# Phosphorylation sites in mouse Ba/F3 cells expressing two FLT3-ITD variants, untreated and after 1.5 h or 24 h of quizartinib [1-207 of 828]

Ba/F3 is a mouse pro-B cell line that normally needs IL-3 to grow. Expressing a constitutively active FLT3 receptor with an internal tandem duplication (ITD) frees it of that need. Here the ITD sits either in the juxtamembrane domain (JMD), a form that responds well to FLT3 inhibitors, or in the first tyrosine kinase domain (TKD), a form that resists them. Cells carrying each variant were left untreated or given 20 nM quizartinib, a selective FLT3 inhibitor, for 1.5 or 24 hours, and phosphorylation sites were measured.

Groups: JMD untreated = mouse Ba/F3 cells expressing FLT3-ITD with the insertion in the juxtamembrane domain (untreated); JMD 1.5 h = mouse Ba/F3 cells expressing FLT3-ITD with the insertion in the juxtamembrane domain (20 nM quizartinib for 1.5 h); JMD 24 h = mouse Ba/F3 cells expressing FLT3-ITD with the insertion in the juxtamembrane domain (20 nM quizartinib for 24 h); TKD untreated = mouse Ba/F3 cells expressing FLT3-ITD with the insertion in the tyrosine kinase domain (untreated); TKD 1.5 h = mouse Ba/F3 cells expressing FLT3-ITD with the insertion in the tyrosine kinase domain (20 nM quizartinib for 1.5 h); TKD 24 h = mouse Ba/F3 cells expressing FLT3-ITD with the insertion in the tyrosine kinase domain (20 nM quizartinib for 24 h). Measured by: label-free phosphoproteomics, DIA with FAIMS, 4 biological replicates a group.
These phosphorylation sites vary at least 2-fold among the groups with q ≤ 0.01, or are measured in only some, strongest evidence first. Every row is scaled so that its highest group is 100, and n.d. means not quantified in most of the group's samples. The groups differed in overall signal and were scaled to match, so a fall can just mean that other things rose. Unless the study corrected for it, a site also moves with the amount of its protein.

Symbol	Residue	Protein id	Name	JMD untreated	JMD 1.5 h	JMD 24 h	TKD untreated	TKD 1.5 h	TKD 24 h
Stt3b	S496	Q3TDQ1	Dolichyl-diphosphooligosaccharide--protein glycosyltransferase subunit STT3B	n.d.	80	1	78	100	n.d.
Ybx3	S37	Q9JKB3	Y-box-binding protein 3	<1	n.d.	n.d.	n.d.	100	n.d.
Mcrip1	T23	Q3UGS4	Mapk-regulated corepressor-interacting protein 1	1	n.d.	100	n.d.	n.d.	n.d.
H2ax	S140	P27661	Histone H2AX	15	11	77	29	18	100
Pdha1	S232	P35486	Pyruvate dehydrogenase E1 component subunit alpha, somatic form, mitochondrial	16	45	93	10	22	100
Plekhg3	S1136	Q4VAC9	Pleckstrin homology domain-containing family G member 3	97	11	11	100	18	14
Mki67	S2016	E9PVX6	Proliferation marker protein Ki-67	4	68	41	49	100	29
Kif15	T1144	Q6P9L6	Kinesin-like protein KIF15	65	23	12	100	34	13
Phactr4	S145	Q501J7	Phosphatase and actin regulator 4	97	9	9	100	19	25
Itgb7	S798	P26011	Integrin beta-7	14	27	88	23	43	100
Lcp1	S5	Q61233	Plastin-2	100	12	16	83	19	16
Rhbdf2	S293	Q80WQ6	Inactive rhomboid protein 2	20	8	6	100	8	6
Gse1	S84	Q3U3C9	Genetic suppressor element 1	20	9	90	54	35	100
Kcnq5	S458	Q9JK45	Potassium voltage-gated channel subfamily KQT member 5	97	100	51	13	n.d.	n.d.
Iws1	S306	Q8C1D8	Protein IWS1 homolog	100	57	7	n.d.	n.d.	94
Rps6kb2	S423	Q9Z1M4	Ribosomal protein S6 kinase beta-2	97	27	n.d.	100	16	n.d.
Svil	S234	Q8K4L3	Supervillin	100	91	37	72	38	10
Ikzf2	S373	P81183	Zinc finger protein Helios	13	9	14	n.d.	n.d.	100
Plekhg3	S1141	Q4VAC9	Pleckstrin homology domain-containing family G member 3	91	13	11	100	18	13
Cdc27	S365	A2A6Q5	Cell division cycle protein 27 homolog	100	29	13	74	21	19
Junb	T252	P09450	Transcription factor JunB	59	52	12	89	100	30
Ifngr1	T373	P15261	Interferon gamma receptor 1	24	16	47	34	32	100
Trappc12	S125	Q8K2L8	Trafficking protein particle complex subunit 12	12	18	16	90	100	83
Incenp	S454	Q9WU62	Inner centromere protein	89	87	12	100	100	39
Ifngr1	S370	P15261	Interferon gamma receptor 1	23	17	39	32	35	100
Atf7	T53	Q8R0S1	Cyclic AMP-dependent transcription factor ATF-7	100	30	47	91	16	38
Usp36	S75	B1AQJ2	Ubiquitin carboxyl-terminal hydrolase 36	100	92	18	81	64	12
Atxn2l	S109	Q7TQH0	Ataxin-2-like protein	89	70	21	100	72	19
Rps6ka3	T365	P18654	Ribosomal protein S6 kinase alpha-3	82	19	15	100	47	24
Atg2b	S1741	Q80XK6	Autophagy-related protein 2 homolog B	100	74	18	96	68	22
Rrm2	T33	P11157	Ribonucleoside-diphosphate reductase subunit M2	100	98	25	69	65	16
Ppig	S395	A2AR02	Peptidyl-prolyl cis-trans isomerase G	9	98	100	7	10	11
Numa1	S1974	E9Q7G0	Nuclear mitotic apparatus protein 1	100	21	21	84	27	12
Scrib	S1284	Q80U72	Protein scribble homolog	52	29	14	100	60	n.d.
Phactr4	S148	Q501J7	Phosphatase and actin regulator 4	100	22	16	75	18	14
Pcif1	T150	P59114	mRNA (2'-O-methyladenosine-N(6)-)-methyltransferase	100	7	45	95	38	56
Riok1	S24	Q922Q2	Serine/threonine-protein kinase RIO1	100	73	n.d.	8	n.d.	n.d.
Gata1	S128	P17679	Erythroid transcription factor	20	n.d.	89	28	20	100
Hbp1	S135	Q8R316	HMG box-containing protein 1	16	20	100	16	16	100
Tex2	S269	Q6ZPJ0	Testis-expressed protein 2	100	22	15	98	32	n.d.
Bltp1	S3835	A2AAE1	Bridge-like lipid transfer protein family member 1	77	100	n.d.	15	15	n.d.
Tsc22d4	S271	Q9EQN3	TSC22 domain family protein 4	100	21	17	82	26	17
Aff1	S197	O88573	AF4/FMR2 family member 1	26	20	100	37	39	87
Prrc2c	S102	Q3TLH4	Protein PRRC2C	100	56	16	75	41	18
Pdcd11	S1470	Q6NS46	Protein RRP5 homolog	79	75	18	60	100	13
H3-3a/H3-5	S29	P84244	Histone H3.3	14	14	7	16	100	54
Itgb7	S796	P26011	Integrin beta-7	15	23	97	30	25	100
Kdm5a	S223	Q3UXZ9	Lysine-specific demethylase 5A	75	11	37	100	30	43
Atf7	T51	Q8R0S1	Cyclic AMP-dependent transcription factor ATF-7	100	20	39	97	31	39
Rasal3	S187	Q8C2K5	RAS protein activator like-3	98	46	16	100	60	9
Enkd1	S52	Q7TSV9	Enkurin domain-containing protein 1	71	100	23	59	81	21
Sh3pxd2a	S546	O89032	SH3 and PX domain-containing protein 2A	100	49	21	60	32	n.d.
Osbp	S336	Q3B7Z2	Oxysterol-binding protein 1	70	53	19	100	74	29
Ncapd2	S1320	Q8K2Z4	Condensin complex subunit 1	92	23	18	100	19	18
Cad	S1859	B2RQC6	Multifunctional protein CAD	100	99	28	57	43	17
Aff1	S183	O88573	AF4/FMR2 family member 1	27	20	100	34	40	87
Fyb1	S663	O35601	FYN-binding protein 1	100	13	n.d.	57	n.d.	n.d.
Arhgap6	S365	O54834	Rho GTPase-activating protein 6	100	11	45	85	23	43
Lrrfip1	S302	Q3UZ39	Leucine-rich repeat flightless-interacting protein 1	94	100	27	79	62	18
Cdkn1b	S10	P46414	Cyclin-dependent kinase inhibitor 1B	18	32	98	22	33	100
S100a8	S62	P27005	Protein S100-A8	21	19	27	65	61	100
Junb	S256	P09450	Transcription factor JunB	59	52	12	89	100	30
Ppp1r12c	S411	Q3UMT1	Protein phosphatase 1 regulatory subunit 12C	100	30	27	80	27	23
Rasgrp2	S554	Q9QUG9	RAS guanyl-releasing protein 2	58	20	13	100	49	28
Sltm	S139	Q8CH25	SAFB-like transcription modulator	25	17	49	26	25	100
Ptbp1	S140	P17225	Polypyrimidine tract-binding protein 1	81	88	100	11	16	15
5031439G07Rik	S181 and/or S187 and/or S189	B1APX2	Uncharacterized protein KIAA0930 homolog	n.d.	n.d.	9	100	n.d.	n.d.
Atf2	T51	P16951	Cyclic AMP-dependent transcription factor ATF-2	100	20	60	100	42	65
Tpd52l2	S209	Q9CYZ2	Tumor protein D54	41	56	22	61	100	34
Ssr1	S281	Q9CY50	Translocon-associated protein subunit alpha	100	45	16	89	32	12
Runx1	T14	Q03347	Runt-related transcription factor 1	27	24	56	47	48	100
Tex2	S265	Q6ZPJ0	Testis-expressed protein 2	100	21	23	98	44	21
Clspn	S65 and/or S67	Q80YR7	Claspin	100	45	18	90	75	29
Dnajc2	S47	P54103	DnaJ homolog subfamily C member 2	94	84	24	100	87	24
Bms1	S659	Q6PGF5	BMS1 homolog, ribosome assembly protein (Yeast)	98	n.d.	n.d.	13	n.d.	100
Arhgap6	S669	O54834	Rho GTPase-activating protein 6	27	23	100	31	31	100
Osbp	S333	Q3B7Z2	Oxysterol-binding protein 1	69	53	19	100	74	29
Rasgrp2	S563	Q9QUG9	RAS guanyl-releasing protein 2	49	10	14	100	26	19
Ankle2	S820	Q6P1H6	Ankyrin repeat and LEM domain-containing protein 2	97	40	28	100	36	24
Rps6	S235	P62754	Small ribosomal subunit protein eS6	80	32	18	100	28	8
Rcsd1	S246	Q3UZA1	CapZ-interacting protein	93	17	10	100	43	12
Slc20a1	S273	Q61609	Sodium-dependent phosphate transporter 1	83	33	23	100	70	35
Rif1	S1540	Q6PR54	Telomere-associated protein RIF1	86	100	13	44	82	33
Spag9	T217	Q58A65	C-Jun-amino-terminal kinase-interacting protein 4	100	29	40	71	20	31
Gpn1	T340	Q8VCE2	GPN-loop GTPase 1	62	70	14	84	100	81
Cenpu	S182	Q8C4M7	Centromere protein U	100	26	42	89	43	52
Ndrg3	S334	Q9QYF9	Protein NDRG3	100	31	29	94	49	25
Ccne2	S21	Q9Z238	G1/S-specific cyclin-E2	89	70	21	100	94	25
Synrg	S576	Q5SV85	Synergin gamma	94	100	n.d.	65	66	21
Washc2	S832	Q6PGL7	WASH complex subunit 2	100	25	22	58	19	18
Ube2o	S893	Q6ZPJ3	(E3-independent) E2 ubiquitin-conjugating enzyme UBE2O	98	100	23	98	64	24
Dennd1b	S633	Q3U1T9	DENN domain-containing protein 1B	58	100	34	45	51	19
Secisbp2	S229	Q3U1C4	Selenocysteine insertion sequence-binding protein 2	100	28	28	79	32	28
Rnf169	S234	E9Q7F2	E3 ubiquitin-protein ligase RNF169	20	38	39	74	98	100
Sh3pxd2a	S1029	O89032	SH3 and PX domain-containing protein 2A	100	24	16	62	17	n.d.
Reps1	S536	O54916	RalBP1-associated Eps domain-containing protein 1	72	36	19	100	41	15
Sgta	S307	Q8BJU0	Small glutamine-rich tetratricopeptide repeat-containing protein alpha	100	32	19	84	23	14
Cast	S303	P51125	Calpastatin	84	18	24	100	15	21
Rcsd1	S177	Q3UZA1	CapZ-interacting protein	62	18	33	100	23	27
Nelfa	T277	Q8BG30	Negative elongation factor A	100	18	60	67	22	43
Med24	S860	Q99K74	Mediator of RNA polymerase II transcription subunit 24	87	16	42	100	23	69
Polr2a	T1885	P08775	DNA-directed RNA polymerase II subunit RPB1	n.d.	n.d.	n.d.	100	10	n.d.
Ric1	T995	Q69ZJ7	Guanine nucleotide exchange factor subunit RIC1	89	16	n.d.	100	31	n.d.
Pnn	S96	O35691	Pinin	90	52	22	100	78	28
Jun/Jund	S73	P05627	Transcription factor Jun	100	77	47	54	35	22
Mcm3	T735	P25206	DNA replication licensing factor MCM3	n.d.	n.d.	10	n.d.	n.d.	100
Nfil3	S301	O08750	Nuclear factor interleukin-3-regulated protein	100	58	32	88	45	21
Ncl	S577	P09405	Nucleolin	22	20	100	20	25	78
Wdfy4	S3122	E9Q2M9	WD repeat- and FYVE domain-containing protein 4	100	76	30	73	57	24
Raly	S177	Q64012	RNA-binding protein Raly	23	41	81	29	32	100
Tmpo	S157	Q61029	Lamina-associated polypeptide 2, isoforms beta/delta/epsilon/gamma	26	11	100	n.d.	14	96
Rnf40	S585	Q3U319	E3 ubiquitin-protein ligase BRE1B	18	100	n.d.	n.d.	42	n.d.
Prrc2a	S764	Q7TSC1	Protein PRRC2A	100	49	19	96	50	28
Junb	S248	P09450	Transcription factor JunB	58	60	16	88	100	43
Bacc1	S96	Q9DCT6	BPTF-associated chromatin complex component 1	100	99	41	51	50	22
Ptbp1	S457	P17225	Polypyrimidine tract-binding protein 1	17	51	100	26	29	33
Mier1	T509	Q5UAK0	Mesoderm induction early response protein 1	41	25	83	44	35	100
Svil	S632	Q8K4L3	Supervillin	100	97	33	63	67	22
Srrm2	S1604	Q8BTI8	Serine/arginine repetitive matrix protein 2	46	89	25	21	100	12
Atxn2l	S496	Q7TQH0	Ataxin-2-like protein	100	51	11	78	30	13
Ctps1	S575	P70698	CTP synthase 1	96	38	17	100	77	47
Wbp11	S600	Q923D5	WW domain-binding protein 11	100	28	46	94	31	50
Tmpo	T153	Q61029	Lamina-associated polypeptide 2, isoforms beta/delta/epsilon/gamma	18	12	100	55	37	71
Phf2	S1057	Q9WTU0	Lysine-specific demethylase PHF2	71	20	16	100	41	42
Larp1	S743	Q6ZQ58	La-related protein 1	67	100	28	73	83	16
Rps6kb1	S447	Q8BSK8	Ribosomal protein S6 kinase beta-1	100	57	n.d.	64	29	16
FLT3_WT	S762	FLT3_WT		32	43	24	35	100	75
Prpf40a	S881	Q9R1C7	Pre-mRNA-processing factor 40 homolog A	40	26	78	55	48	100
Orc1	S276	Q9Z1N2	Origin recognition complex subunit 1	57	100	28	49	73	25
Tfeb	S108	Q9R210	Transcription factor EB	100	20	29	81	16	n.d.
Hnrnpa1	S95	P49312	Heterogeneous nuclear ribonucleoprotein A1	21	67	100	25	33	84
Kif20b	S1644	Q80WE4	Kinesin-like protein KIF20B	88	100	25	54	45	29
Lig3	S211	P97386	DNA ligase 3	60	100	26	48	53	24
Aebp2	S383	Q9Z248	Zinc finger protein AEBP2	47	100	21	60	72	39
Pola2	S126	P33611	DNA polymerase alpha subunit B	100	89	36	76	64	20
Septin7	S333	O55131	Septin-7	93	100	48	47	38	14
Kansl3	S515	A2RSY1	KAT8 regulatory NSL complex subunit 3	12	13	n.d.	n.d.	n.d.	100
Riok2	S433	Q9CQS5	Serine/threonine-protein kinase RIO2	63	45	17	100	76	24
Ankrd17/Muc20	S1705	Q99NH0	Ankyrin repeat domain-containing protein 17	93	100	30	67	59	24
Rb1	T367	P13405	Retinoblastoma-associated protein	84	100	31	59	76	19
Srpk2	S487	O54781	SRSF protein kinase 2	80	58	23	100	68	32
Svil	S248	Q8K4L3	Supervillin	77	60	30	100	76	27
Dtl	T515	Q3TLR7	Denticleless protein homolog	68	70	25	80	100	33
Rcsd1	S105	Q3UZA1	CapZ-interacting protein	100	17	20	72	26	15
H2ax	S122	P27661	Histone H2AX	78	100	28	53	58	23
Dnajc2	S49	P54103	DnaJ homolog subfamily C member 2	100	96	23	94	100	26
Rarg	S451	P18911	Retinoic acid receptor gamma	26	25	82	32	37	100
Pcif1	S116	P59114	mRNA (2'-O-methyladenosine-N(6)-)-methyltransferase	80	100	28	75	76	31
Irf2bpl	S636	Q8K3X4	Probable E3 ubiquitin-protein ligase IRF2BPL	56	56	19	100	80	21
Tcf20	S1363	Q9EPQ8	Transcription factor 20	77	100	27	62	71	n.d.
Cdk18	S109	Q04899	Cyclin-dependent kinase 18	55	100	43	32	51	24
Daxx	T523	O35613	Death domain-associated protein 6	100	81	20	90	95	62
Tpd52l2	S206	Q9CYZ2	Tumor protein D54	82	96	32	100	58	43
Inpp5d	S246	Q9ES52	Phosphatidylinositol 3,4,5-trisphosphate 5-phosphatase 1	19	30	100	20	20	63
Mdm1	S556	Q9D067	Nuclear protein MDM1	19	28	100	20	25	44
Cenpf	S247	E9Q3P4	Centromere protein F	58	100	25	54	72	24
Nup153	S339	E9Q3G8	Nuclear pore complex protein Nup153	96	36	25	100	n.d.	n.d.
Brca1	S717	P48754	Breast cancer type 1 susceptibility protein homolog	90	100	31	68	92	38
Stx7	S129	O70439	Syntaxin-7	100	82	45	71	56	26
Top2a	S1211	Q01320	DNA topoisomerase 2-alpha	89	100	29	67	68	26
Smim13	S61	E9Q942	Small integral membrane protein 13	14	66	36	45	100	93
Prrc2a	S761	Q7TSC1	Protein PRRC2A	100	86	32	92	78	29
Nfil3	S210	O08750	Nuclear factor interleukin-3-regulated protein	100	60	20	89	48	16
Tpd52l2	S12	Q9CYZ2	Tumor protein D54	83	70	28	91	100	49
Hdgfl2	S659	Q3UMU9	Hepatoma-derived growth factor-related protein 2	40	29	23	100	59	36
Iws1	S667	Q8C1D8	Protein IWS1 homolog	91	20	25	100	29	19
Lrrfip1	S649	Q3UZ39	Leucine-rich repeat flightless-interacting protein 1	100	66	36	89	72	31
Faf1	S581	P54731	FAS-associated factor 1	75	100	47	50	59	25
Pkn2	S582	Q8BWW9	Serine/threonine-protein kinase N2	100	98	41	89	77	25
H1-0	S92	P10922	Histone H1.0	22	25	100	24	37	95
Rprd2	T742	Q6NXI6	Regulation of nuclear pre-mRNA domain-containing protein 2	58	60	100	26	30	93
Rbl2	S37	Q64700	Retinoblastoma-like protein 2	24	60	100	35	45	80
Pttg1	S162	Q9CQJ7	Securin	83	100	27	52	53	n.d.
Helb	S1015	Q6NVF4	DNA helicase B	100	99	33	82	85	29
Trim28	S828	Q62318	Transcription intermediary factor 1-beta	15	n.d.	n.d.	21	19	100
Rab37	T4	Q9JKM7	Ras-related protein Rab-37	34	36	100	27	18	91
Zc3hc1	S337	Q80YV2	Zinc finger C3HC-type protein 1	74	62	23	97	100	34
Uhrf1	S91	Q8VDF2	E3 ubiquitin-protein ligase UHRF1	100	88	16	89	88	32
Aff1	S382	O88573	AF4/FMR2 family member 1	36	30	100	29	36	81
Ahctf1	S1381	Q8CJF7	Protein ELYS	78	100	33	64	70	26
Slc38a1	S56	Q8K2P7	Sodium-coupled neutral amino acid symporter 1	77	72	27	92	100	33
Bclaf1	S758	Q8K019	Bcl-2-associated transcription factor 1	33	18	73	97	92	100
Rnf113a1	S6	Q8R3P8	Ring finger protein 113A1	85	34	28	100	46	41
Taf9	S149	Q8VI33	Transcription initiation factor TFIID subunit 9	100	18	39	94	21	29
Dyrk1a	S748	Q61214	Dual specificity tyrosine-phosphorylation-regulated kinase 1A	21	16	66	46	48	100
Inpp5d	S260	Q9ES52	Phosphatidylinositol 3,4,5-trisphosphate 5-phosphatase 1	22	36	100	25	38	82
Ddx24	S288	Q9ESV0	ATP-dependent RNA helicase DDX24	100	100	23	75	70	28
Bach1	S448	P97302	Transcription regulator protein BACH1	52	36	100	41	34	86
Zfyve16	S310	Q80U44	Zinc finger FYVE domain-containing protein 16	100	92	22	93	79	n.d.
Ssbp1	S67	Q9CYR0	Single-stranded DNA-binding protein, mitochondrial	28	37	100	n.d.	62	85
Sec23ip	S600	Q6NZC7	SEC23-interacting protein	100	63	45	95	69	36
Anln	S180	Q8K298	Anillin	63	100	28	73	72	28
Thrap3	S211	Q569Z6	Thyroid hormone receptor-associated protein 3	30	20	70	25	25	100
Larp4b	S570	Q6A0A2	La-related protein 4B	100	28	n.d.	78	37	n.d.
Ddx24	S92	Q9ESV0	ATP-dependent RNA helicase DDX24	100	53	19	69	98	17
Sh3bp1	S632	P55194	SH3 domain-binding protein 1	100	41	54	69	20	n.d.
Ankhd1	S1678	E9Q1M6	Ankyrin repeat and KH domain containing 1	81	100	32	65	69	33
Pdha1	S300	P35486	Pyruvate dehydrogenase E1 component subunit alpha, somatic form, mitochondrial	15	25	100	n.d.	41	60
Tet3	S809	Q8BG87	Methylcytosine dioxygenase TET3	100	34	n.d.	91	15	n.d.
Wrnip1	S75	Q91XU0	ATPase WRNIP1	100	66	30	26	20	16
Uba2	S590	Q9Z1F9	SUMO-activating enzyme subunit 2	17	40	62	87	80	100
Cabin1	T2121	G3X8Q1	Calcineurin-binding protein cabin-1	80	29	53	100	43	65
Acin1	S710	Q9JIX8	Apoptotic chromatin condensation inducer in the nucleus	73	100	39	85	66	22
Spdl1	S558	Q923A2	Protein Spindly	100	66	31	78	70	29
Rbbp5	S441	Q8BX09	Retinoblastoma-binding protein 5	67	100	21	55	82	n.d.
Cep170b	S1122	Q80U49	Centrosomal protein of 170 kDa protein B	43	100	32	31	64	24
Ncbp1	S22	Q3UYV9	Nuclear cap-binding protein subunit 1	100	34	21	78	33	17

Several sites drop within 1.5 h in both variants and stay low at 24 h, including Plekhg3 S1136/S1141, Phactr4 S145, Lcp1 S5 and the RSK2 (Rps6ka3) T365 site, which is consistent with rapid loss of FLT3-driven MAPK signalling. Later effects on the cell cycle show up as falling Rrm2 T33, while the DNA-damage mark H2AX S140 peaks at 24 h in both lines. Site intensities are not corrected for protein abundance, so slow changes at 24 h may partly reflect changes in protein levels.